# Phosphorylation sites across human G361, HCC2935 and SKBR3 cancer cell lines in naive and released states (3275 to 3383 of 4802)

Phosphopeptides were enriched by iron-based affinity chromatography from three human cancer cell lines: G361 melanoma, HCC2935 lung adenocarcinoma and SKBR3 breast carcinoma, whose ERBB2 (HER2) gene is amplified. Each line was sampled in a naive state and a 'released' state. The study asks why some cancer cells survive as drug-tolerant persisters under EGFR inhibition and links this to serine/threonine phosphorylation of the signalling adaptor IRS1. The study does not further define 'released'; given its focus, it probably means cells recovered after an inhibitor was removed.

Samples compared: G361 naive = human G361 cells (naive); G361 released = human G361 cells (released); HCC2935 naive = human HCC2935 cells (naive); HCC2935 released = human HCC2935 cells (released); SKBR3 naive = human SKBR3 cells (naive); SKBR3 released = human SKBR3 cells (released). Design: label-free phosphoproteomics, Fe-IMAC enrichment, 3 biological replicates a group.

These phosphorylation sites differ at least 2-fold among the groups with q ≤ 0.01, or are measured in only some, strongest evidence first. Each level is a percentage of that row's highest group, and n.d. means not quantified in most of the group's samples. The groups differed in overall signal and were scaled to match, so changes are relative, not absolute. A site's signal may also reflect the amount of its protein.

  Pleckstrin homology domain-containing family A member 7 (PLEKHA7 S556) [Q6IQ23]; G361 naive = n.d., G361 released = n.d., HCC2935 naive = 37, HCC2935 released = 45, SKBR3 naive = 100, SKBR3 released = 47
  Stomatin-like protein 2, mitochondrial (STOML2 T327) [Q9UJZ1]; G361 naive = 100, G361 released = 81, HCC2935 naive = 40, HCC2935 released = 56, SKBR3 naive = 41, SKBR3 released = 62
  Protein CBFA2T2 (CBFA2T2 S264) [O43439]; G361 naive = 100, G361 released = 84, HCC2935 naive = 37, HCC2935 released = n.d., SKBR3 naive = n.d., SKBR3 released = n.d.
  RNA-binding protein 12B (RBM12B S562) [Q8IXT5]; G361 naive = 76, G361 released = 100, HCC2935 naive = n.d., HCC2935 released = 59, SKBR3 naive = 28, SKBR3 released = n.d.
  Pumilio homolog 2 (PUM2 S182) [Q8TB72]; G361 naive = 91, G361 released = 100, HCC2935 naive = 84, HCC2935 released = 75, SKBR3 naive = 47, SKBR3 released = 42
  Caldesmon (CALD1 T753) [Q05682]; G361 naive = 100, G361 released = 97, HCC2935 naive = 34, HCC2935 released = 49, SKBR3 naive = n.d., SKBR3 released = n.d.
  Transcription intermediary factor 1-beta (TRIM28 S19) [Q13263]; G361 naive = 100, G361 released = 79, HCC2935 naive = 43, HCC2935 released = 46, SKBR3 naive = 38, SKBR3 released = 42
  Centriolar coiled-coil protein of 110 kDa (CCP110 S366) [O43303]; G361 naive = 30, G361 released = 35, HCC2935 naive = 100, HCC2935 released = 60, SKBR3 naive = n.d., SKBR3 released = n.d.
  Constitutive coactivator of PPAR-gamma-like protein 1 (FAM120A T991) [Q9NZB2]; G361 naive = 36, G361 released = 34, HCC2935 naive = n.d., HCC2935 released = 61, SKBR3 naive = 100, SKBR3 released = 72
  Serine/arginine repetitive matrix protein 2 (SRRM2 S1675) [Q9UQ35]; G361 naive = 100, G361 released = 76, HCC2935 naive = n.d., HCC2935 released = 35, SKBR3 naive = n.d., SKBR3 released = 43
  Peptidyl-prolyl cis-trans isomerase G (PPIG S696) [Q13427]; G361 naive = 27, G361 released = 28, HCC2935 naive = 100, HCC2935 released = 57, SKBR3 naive = 41, SKBR3 released = 29
  F-box only protein 42 (FBXO42 S488) [Q6P3S6]; G361 naive = 37, G361 released = 37, HCC2935 naive = 41, HCC2935 released = n.d., SKBR3 naive = 82, SKBR3 released = 100
  Casein kinase I isoform delta (CSNK1D S331) [P48730]; G361 naive = 44, G361 released = 54, HCC2935 naive = 64, HCC2935 released = 100, SKBR3 naive = 88, SKBR3 released = 89
  Regulation of nuclear pre-mRNA domain-containing protein 2 (RPRD2 S928) [Q5VT52]; G361 naive = 12, G361 released = 100, HCC2935 naive = 81, HCC2935 released = n.d., SKBR3 naive = n.d., SKBR3 released = n.d.
  Krev interaction trapped protein 1 (KRIT1 S276) [O00522]; G361 naive = 37, G361 released = 36, HCC2935 naive = 100, HCC2935 released = 98, SKBR3 naive = 69, SKBR3 released = 85
  GRB2-associated-binding protein 2 (GAB2 S543) [Q9UQC2]; G361 naive = 100, G361 released = 98, HCC2935 naive = 53, HCC2935 released = 35, SKBR3 naive = n.d., SKBR3 released = n.d.
  Protein LYRIC (MTDH S298) [Q86UE4]; G361 naive = 88, G361 released = 100, HCC2935 naive = n.d., HCC2935 released = n.d., SKBR3 naive = 40, SKBR3 released = 25
  Synaptopodin (SYNPO S580) [Q8N3V7]; G361 naive = n.d., G361 released = n.d., HCC2935 naive = 55, HCC2935 released = 100, SKBR3 naive = 30, SKBR3 released = n.d.
  Ubiquitin carboxyl-terminal hydrolase 54 (USP54 S1036) [Q70EL1]; G361 naive = 100, G361 released = n.d., HCC2935 naive = n.d., HCC2935 released = n.d., SKBR3 naive = 43, SKBR3 released = 45
  Etoposide-induced protein 2.4 homolog (EI24 S330) [O14681]; G361 naive = 37, G361 released = 53, HCC2935 naive = 75, HCC2935 released = 81, SKBR3 naive = 77, SKBR3 released = 100
  Serrate RNA effector molecule homolog (SRRT T544) [Q9BXP5]; G361 naive = 70, G361 released = 69, HCC2935 naive = 45, HCC2935 released = 30, SKBR3 naive = 92, SKBR3 released = 100
  Glycogen [starch] synthase, muscle (GYS1 S652) [P13807]; G361 naive = 65, G361 released = 100, HCC2935 naive = 40, HCC2935 released = 30, SKBR3 naive = 39, SKBR3 released = 37
  Coiled-coil domain-containing protein 9 (CCDC9 S80) [Q9Y3X0]; G361 naive = 43, G361 released = 47, HCC2935 naive = 93, HCC2935 released = 100, SKBR3 naive = 41, SKBR3 released = 40
  CRACD-like protein (CRACDL S490) [Q6NV74]; G361 naive = n.d., G361 released = n.d., HCC2935 naive = 39, HCC2935 released = 50, SKBR3 naive = 100, SKBR3 released = 85
  Protein lin-54 homolog (LIN54 S635) [Q6MZP7]; G361 naive = 39, G361 released = 36, HCC2935 naive = 62, HCC2935 released = 59, SKBR3 naive = 96, SKBR3 released = 100
  Protein FAM110A (FAM110A S253) [Q9BQ89]; G361 naive = n.d., G361 released = n.d., HCC2935 naive = n.d., HCC2935 released = n.d., SKBR3 naive = 45, SKBR3 released = 100
  Mitogen-activated protein kinase kinase kinase 11 (MAP3K11 S740) [Q16584]; G361 naive = n.d., G361 released = 100, HCC2935 naive = 66, HCC2935 released = 66, SKBR3 naive = 39, SKBR3 released = 44
  Thyroid hormone receptor-associated protein 3 (THRAP3 S698) [Q9Y2W1]; G361 naive = 82, G361 released = 100, HCC2935 naive = 45, HCC2935 released = 30, SKBR3 naive = 49, SKBR3 released = 44
  Nucleoprotein TPR (TPR S1185) [P12270]; G361 naive = 43, G361 released = 41, HCC2935 naive = 70, HCC2935 released = 69, SKBR3 naive = 100, SKBR3 released = 88
  AMMECR1-like protein (AMMECR1L S74) [Q6DCA0]; G361 naive = 100, G361 released = 82, HCC2935 naive = n.d., HCC2935 released = n.d., SKBR3 naive = 33, SKBR3 released = 48
  FK506-binding protein 15 (FKBP15 S1164) [Q5T1M5]; G361 naive = 70, G361 released = 71, HCC2935 naive = 88, HCC2935 released = 100, SKBR3 naive = 42, SKBR3 released = 47
  Citron Rho-interacting kinase (CIT S1940) [O14578]; G361 naive = 73, G361 released = 100, HCC2935 naive = 78, HCC2935 released = 73, SKBR3 naive = 39, SKBR3 released = 36
  Rho guanine nucleotide exchange factor 11 (ARHGEF11 S1295) [O15085]; G361 naive = 99, G361 released = 100, HCC2935 naive = 51, HCC2935 released = 56, SKBR3 naive = 44, SKBR3 released = 50
  Poly(A)-specific ribonuclease PARN (PARN S163) [O95453]; G361 naive = 37, G361 released = 50, HCC2935 naive = 100, HCC2935 released = n.d., SKBR3 naive = 64, SKBR3 released = 83
  Tandem C2 domains nuclear protein (TC2N S168) [Q8N9U0]; G361 naive = n.d., G361 released = n.d., HCC2935 naive = 100, HCC2935 released = 76, SKBR3 naive = 40, SKBR3 released = 42
  Zinc finger protein 768 (ZNF768 S139) [Q9H5H4]; G361 naive = 100, G361 released = 59, HCC2935 naive = 35, HCC2935 released = n.d., SKBR3 naive = 37, SKBR3 released = 40
  Protein phosphatase 1 regulatory subunit 12C (PPP1R12C S427) [Q9BZL4]; G361 naive = 29, G361 released = n.d., HCC2935 naive = 96, HCC2935 released = n.d., SKBR3 naive = 100, SKBR3 released = n.d.
  Zinc finger protein 609 (ZNF609 S804) [O15014]; G361 naive = 91, G361 released = 100, HCC2935 naive = 40, HCC2935 released = 47, SKBR3 naive = 38, SKBR3 released = 48
  GRB10-interacting GYF protein 1 (GIGYF1 S137) [O75420]; G361 naive = n.d., G361 released = n.d., HCC2935 naive = 35, HCC2935 released = 28, SKBR3 naive = 97, SKBR3 released = 100
  Formin-binding protein 4 (FNBP4 T516) [Q8N3X1]; G361 naive = 94, G361 released = 71, HCC2935 naive = 84, HCC2935 released = 100, SKBR3 naive = 36, SKBR3 released = 34
  182 kDa tankyrase-1-binding protein (TNKS1BP1 S221) [Q9C0C2]; G361 naive = n.d., G361 released = n.d., HCC2935 naive = 35, HCC2935 released = n.d., SKBR3 naive = 70, SKBR3 released = 100
  Dynein axonemal light chain 1 (DNAL1 Y31) [Q4LDG9]; G361 naive = 84, G361 released = 100, HCC2935 naive = n.d., HCC2935 released = n.d., SKBR3 naive = 46, SKBR3 released = 49
  Taperin (TPRN S274) [Q4KMQ1]; G361 naive = 28, G361 released = n.d., HCC2935 naive = n.d., HCC2935 released = n.d., SKBR3 naive = 100, SKBR3 released = n.d.
  Epidermal growth factor receptor (EGFR Y1110) [P00533]; G361 naive = n.d., G361 released = n.d., HCC2935 naive = 70, HCC2935 released = 79, SKBR3 naive = 100, SKBR3 released = 37
  MLX-interacting protein (MLXIP S9) [Q9HAP2]; G361 naive = 95, G361 released = 100, HCC2935 naive = 91, HCC2935 released = 92, SKBR3 naive = 30, SKBR3 released = n.d.
  DCC-interacting protein 13-alpha (APPL1 S401) [Q9UKG1]; G361 naive = 45, G361 released = 47, HCC2935 naive = n.d., HCC2935 released = n.d., SKBR3 naive = 74, SKBR3 released = 100
  Nuclear factor 1 C-type (NFIC S194) [P08651]; G361 naive = 85, G361 released = 100, HCC2935 naive = 81, HCC2935 released = 60, SKBR3 naive = 42, SKBR3 released = 28
  Nuclear pore complex protein Nup155 (NUP155 S992) [O75694]; G361 naive = 100, G361 released = 96, HCC2935 naive = 46, HCC2935 released = 47, SKBR3 naive = 69, SKBR3 released = 64
  Phosphatase and actin regulator 4 (PHACTR4 S590) [Q8IZ21]; G361 naive = 29, G361 released = n.d., HCC2935 naive = n.d., HCC2935 released = n.d., SKBR3 naive = 100, SKBR3 released = n.d.
  Mitotic interactor and substrate of PLK1 (MISP S348) [Q8IVT2]; G361 naive = n.d., G361 released = n.d., HCC2935 naive = n.d., HCC2935 released = n.d., SKBR3 naive = 38, SKBR3 released = 100
  T-complex protein 1 subunit alpha (TCP1 S551) [P17987]; G361 naive = 48, G361 released = 39, HCC2935 naive = 52, HCC2935 released = 53, SKBR3 naive = 78, SKBR3 released = 100
  Inner nuclear membrane protein Man1 (LEMD3 S27) [Q9Y2U8]; G361 naive = n.d., G361 released = n.d., HCC2935 naive = 34, HCC2935 released = n.d., SKBR3 naive = 100, SKBR3 released = 79
  Mitogen-activated protein kinase kinase kinase 3 (MAP3K3 S250) [Q99759]; G361 naive = 94, G361 released = 100, HCC2935 naive = 41, HCC2935 released = 52, SKBR3 naive = 57, SKBR3 released = 71
  Zinc finger protein 830 (ZNF830 S351) [Q96NB3]; G361 naive = 100, G361 released = 73, HCC2935 naive = 95, HCC2935 released = n.d., SKBR3 naive = 23, SKBR3 released = 30
  Dedicator of cytokinesis protein 7 (DOCK7 S440) [Q96N67]; G361 naive = 32, G361 released = 50, HCC2935 naive = n.d., HCC2935 released = n.d., SKBR3 naive = 66, SKBR3 released = 100
  Tripartite motif-containing protein 3 (TRIM3 S458) [O75382]; G361 naive = 32, G361 released = 82, HCC2935 naive = 35, HCC2935 released = 59, SKBR3 naive = 92, SKBR3 released = 100
  Zinc finger protein 318 (ZNF318 S1267) [Q5VUA4]; G361 naive = 39, G361 released = 46, HCC2935 naive = 100, HCC2935 released = 74, SKBR3 naive = 31, SKBR3 released = 41
  Epidermal growth factor receptor kinase substrate 8-like protein 1 (EPS8L1 S631) [Q8TE68]; G361 naive = n.d., G361 released = n.d., HCC2935 naive = 37, HCC2935 released = n.d., SKBR3 naive = 69, SKBR3 released = 100
  Uncharacterized protein C6orf132 (C6orf132 S906) [Q5T0Z8]; G361 naive = n.d., G361 released = n.d., HCC2935 naive = 100, HCC2935 released = 68, SKBR3 naive = 48, SKBR3 released = 59
  Ubiquitin-associated protein 2-like (UBAP2L S605) [Q14157]; G361 naive = 100, G361 released = 94, HCC2935 naive = 50, HCC2935 released = 48, SKBR3 naive = 56, SKBR3 released = 54
  Lysine-specific demethylase PHF2 (PHF2 S458) [O75151]; G361 naive = 33, G361 released = n.d., HCC2935 naive = 100, HCC2935 released = n.d., SKBR3 naive = n.d., SKBR3 released = 51
  Ladinin-1 (LAD1 S394) [O00515]; G361 naive = n.d., G361 released = n.d., HCC2935 naive = 42, HCC2935 released = 36, SKBR3 naive = 100, SKBR3 released = 91
  Runt-related transcription factor 3 (RUNX3 S214) [Q13761]; G361 naive = 39, G361 released = 43, HCC2935 naive = 100, HCC2935 released = 50, SKBR3 naive = n.d., SKBR3 released = 33
  WD repeat-containing protein 47 (WDR47 S297) [O94967]; G361 naive = 96, G361 released = 100, HCC2935 naive = 45, HCC2935 released = 52, SKBR3 naive = 75, SKBR3 released = n.d.
  CTTNBP2 N-terminal-like protein (CTTNBP2NL S563) [Q9P2B4]; G361 naive = 100, G361 released = n.d., HCC2935 naive = n.d., HCC2935 released = n.d., SKBR3 naive = 54, SKBR3 released = 36
  DNA-binding protein RFX7 (RFX7 S299) [Q2KHR2]; G361 naive = n.d., G361 released = 28, HCC2935 naive = 100, HCC2935 released = 68, SKBR3 naive = n.d., SKBR3 released = n.d.
  Dihydropyrimidinase-related protein 2 (DPYSL2 S518) [Q16555]; G361 naive = 100, G361 released = 89, HCC2935 naive = n.d., HCC2935 released = 29, SKBR3 naive = n.d., SKBR3 released = n.d.
  Dihydropyrimidinase-related protein 2 (DPYSL2 S522) [Q16555]; G361 naive = 100, G361 released = 86, HCC2935 naive = 35, HCC2935 released = 22, SKBR3 naive = n.d., SKBR3 released = n.d.
  NHS-like protein 3 (NHSL3 S971) [Q9P206]; G361 naive = n.d., G361 released = 28, HCC2935 naive = n.d., HCC2935 released = n.d., SKBR3 naive = 93, SKBR3 released = 100
  Afadin (AFDN T1232) [P55196]; G361 naive = 80, G361 released = 100, HCC2935 naive = 81, HCC2935 released = 75, SKBR3 naive = 43, SKBR3 released = 45
  Filamin-B (FLNB S2478) [O75369]; G361 naive = n.d., G361 released = n.d., HCC2935 naive = 16, HCC2935 released = 31, SKBR3 naive = 49, SKBR3 released = 100
  [F-actin]-monooxygenase MICAL3 (MICAL3 S1337) [Q7RTP6]; G361 naive = 56, G361 released = 55, HCC2935 naive = 88, HCC2935 released = 100, SKBR3 naive = 57, SKBR3 released = 41
  Signal-induced proliferation-associated 1-like protein 1 (SIPA1L1 S1255) [O43166]; G361 naive = 29, G361 released = n.d., HCC2935 naive = 100, HCC2935 released = 77, SKBR3 naive = n.d., SKBR3 released = n.d.
  tRNA N(3)-cytidine methyltransferase METTL2B (METTL2B T154) [Q6P1Q9]; G361 naive = 66, G361 released = 63, HCC2935 naive = 41, HCC2935 released = 45, SKBR3 naive = 88, SKBR3 released = 100
  Serine/threonine-protein kinase STK11 (STK11 S31) [Q15831]; G361 naive = n.d., G361 released = n.d., HCC2935 naive = 87, HCC2935 released = 100, SKBR3 naive = 40, SKBR3 released = 47
  Serine/arginine repetitive matrix protein 2 (SRRM2 S876) [Q9UQ35]; G361 naive = 100, G361 released = 89, HCC2935 naive = 59, HCC2935 released = 59, SKBR3 naive = 46, SKBR3 released = 61
  Nucleosome-remodeling factor subunit BPTF (BPTF S216) [Q12830]; G361 naive = 77, G361 released = 78, HCC2935 naive = 40, HCC2935 released = 51, SKBR3 naive = 100, SKBR3 released = 96
  Myosin phosphatase Rho-interacting protein (MPRIP S292) [Q6WCQ1]; G361 naive = n.d., G361 released = n.d., HCC2935 naive = 100, HCC2935 released = 52, SKBR3 naive = 28, SKBR3 released = 28
  Rab11 family-interacting protein 5 (RAB11FIP5 S482) [Q9BXF6]; G361 naive = 31, G361 released = 42, HCC2935 naive = n.d., HCC2935 released = 100, SKBR3 naive = n.d., SKBR3 released = n.d.
  Serine/arginine-rich splicing factor 2 (SRSF2 S2) [Q01130]; G361 naive = 100, G361 released = 78, HCC2935 naive = 42, HCC2935 released = 35, SKBR3 naive = 54, SKBR3 released = n.d.
  Ral GTPase-activating protein subunit alpha-2 (RALGAPA2 S486) [Q2PPJ7]; G361 naive = 49, G361 released = 42, HCC2935 naive = 79, HCC2935 released = 100, SKBR3 naive = 69, SKBR3 released = 46
  Protein transport protein Sec16A (SEC16A S1365) [O15027]; G361 naive = n.d., G361 released = n.d., HCC2935 naive = 44, HCC2935 released = 28, SKBR3 naive = 50, SKBR3 released = 100
  Nuclear factor interleukin-3-regulated protein (NFIL3 S301) [Q16649]; G361 naive = 100, G361 released = 90, HCC2935 naive = 93, HCC2935 released = n.d., SKBR3 naive = 56, SKBR3 released = 43
  T-complex protein 1 subunit zeta (CCT6A S205) [P40227]; G361 naive = 100, G361 released = 88, HCC2935 naive = 39, HCC2935 released = 44, SKBR3 naive = 59, SKBR3 released = 53
  LLGL scribble cell polarity complex component 2 (LLGL2 S961) [Q6P1M3]; G361 naive = n.d., G361 released = n.d., HCC2935 naive = 42, HCC2935 released = 22, SKBR3 naive = 89, SKBR3 released = 100
  Far upstream element-binding protein 3 (FUBP3 S296) [Q96I24]; G361 naive = 100, G361 released = 94, HCC2935 naive = 80, HCC2935 released = 58, SKBR3 naive = 42, SKBR3 released = 44
  Keratin, type II cytoskeletal 8 (KRT8 S330) [P05787]; G361 naive = n.d., G361 released = n.d., HCC2935 naive = 40, HCC2935 released = 43, SKBR3 naive = 63, SKBR3 released = 100
  Chromosome alignment-maintaining phosphoprotein 1 (CHAMP1 S282) [Q96JM3]; G361 naive = 88, G361 released = 100, HCC2935 naive = 30, HCC2935 released = 51, SKBR3 naive = n.d., SKBR3 released = 62
  Signal-induced proliferation-associated 1-like protein 3 (SIPA1L3 S401) [O60292]; G361 naive = n.d., G361 released = n.d., HCC2935 naive = 100, HCC2935 released = n.d., SKBR3 naive = 35, SKBR3 released = 36
  Pre-mRNA-processing factor 40 homolog A (PRPF40A T373) [O75400]; G361 naive = 100, G361 released = 78, HCC2935 naive = 71, HCC2935 released = 81, SKBR3 naive = 49, SKBR3 released = 37
  Run domain Beclin-1-interacting and cysteine-rich domain-containing protein (RUBCN S562) [Q92622]; G361 naive = 33, G361 released = 29, HCC2935 naive = n.d., HCC2935 released = n.d., SKBR3 naive = 100, SKBR3 released = 72
  AT-rich interactive domain-containing protein 5B (ARID5B S1032) [Q14865]; G361 naive = 74, G361 released = 65, HCC2935 naive = 81, HCC2935 released = 100, SKBR3 naive = 28, SKBR3 released = 30
  General vesicular transport factor p115 (USO1 S942) [O60763]; G361 naive = 88, G361 released = 100, HCC2935 naive = 35, HCC2935 released = n.d., SKBR3 naive = 62, SKBR3 released = 99
  E3 SUMO-protein ligase RanBP2 (RANBP2 S955) [P49792]; G361 naive = 94, G361 released = 100, HCC2935 naive = 39, HCC2935 released = 50, SKBR3 naive = 78, SKBR3 released = 92
  Band 4.1-like protein 1 (EPB41L1 S443) [Q9H4G0]; G361 naive = n.d., G361 released = n.d., HCC2935 naive = 38, HCC2935 released = n.d., SKBR3 naive = 100, SKBR3 released = 48
  Protein AF-10 (MLLT10 S689) [P55197]; G361 naive = 100, G361 released = 93, HCC2935 naive = 33, HCC2935 released = n.d., SKBR3 naive = 63, SKBR3 released = n.d.
  Interferon regulatory factor 2-binding protein 1 (IRF2BP1 S421) [Q8IU81]; G361 naive = 36, G361 released = 33, HCC2935 naive = 100, HCC2935 released = n.d., SKBR3 naive = n.d., SKBR3 released = n.d.
  GRB10-interacting GYF protein 2 (GIGYF2 S201) [Q6Y7W6]; G361 naive = 32, G361 released = 32, HCC2935 naive = 42, HCC2935 released = 44, SKBR3 naive = 100, SKBR3 released = 97
  Spastin (SPAST T303) [Q9UBP0]; G361 naive = n.d., G361 released = n.d., HCC2935 naive = n.d., HCC2935 released = 100, SKBR3 naive = 33, SKBR3 released = 37
  Putative RNA-binding protein 15B (RBM15B S552) [Q8NDT2]; G361 naive = 100, G361 released = 97, HCC2935 naive = 49, HCC2935 released = 40, SKBR3 naive = 88, SKBR3 released = 85
  Ena/VASP-like protein (EVL S349) [Q9UI08]; G361 naive = 30, G361 released = n.d., HCC2935 naive = 100, HCC2935 released = n.d., SKBR3 naive = n.d., SKBR3 released = n.d.
  Cyclin-dependent kinase 13 (CDK13 T1246) [Q14004]; G361 naive = 100, G361 released = 94, HCC2935 naive = 63, HCC2935 released = 71, SKBR3 naive = 47, SKBR3 released = 46
  Serine/arginine repetitive matrix protein 2 (SRRM2 S2132) [Q9UQ35]; G361 naive = 93, G361 released = 100, HCC2935 naive = 46, HCC2935 released = 56, SKBR3 naive = 56, SKBR3 released = 48
  MAP7 domain-containing protein 2 (MAP7D2 S315) [Q96T17]; G361 naive = 100, G361 released = 83, HCC2935 naive = 37, HCC2935 released = n.d., SKBR3 naive = n.d., SKBR3 released = 31
  Nicotinate phosphoribosyltransferase (NAPRT S537) [Q6XQN6]; G361 naive = n.d., G361 released = n.d., HCC2935 naive = 49, HCC2935 released = 37, SKBR3 naive = 100, SKBR3 released = 88
  Peptidyl-prolyl cis-trans isomerase FKBP5 (FKBP5 T443) [Q13451]; G361 naive = 81, G361 released = 100, HCC2935 naive = 69, HCC2935 released = n.d., SKBR3 naive = 42, SKBR3 released = 31
  SCY1-like protein 2 (SCYL2 S677) [Q6P3W7]; G361 naive = 55, G361 released = 40, HCC2935 naive = 71, HCC2935 released = 83, SKBR3 naive = 84, SKBR3 released = 100
  Microtubule-associated protein 1S (MAP1S S741) [Q66K74]; G361 naive = 69, G361 released = 57, HCC2935 naive = 100, HCC2935 released = 80, SKBR3 naive = n.d., SKBR3 released = 37
  Lamin-B2 (LMNB2 T34) [Q03252]; G361 naive = 100, G361 released = 96, HCC2935 naive = 70, HCC2935 released = 68, SKBR3 naive = 51, SKBR3 released = 38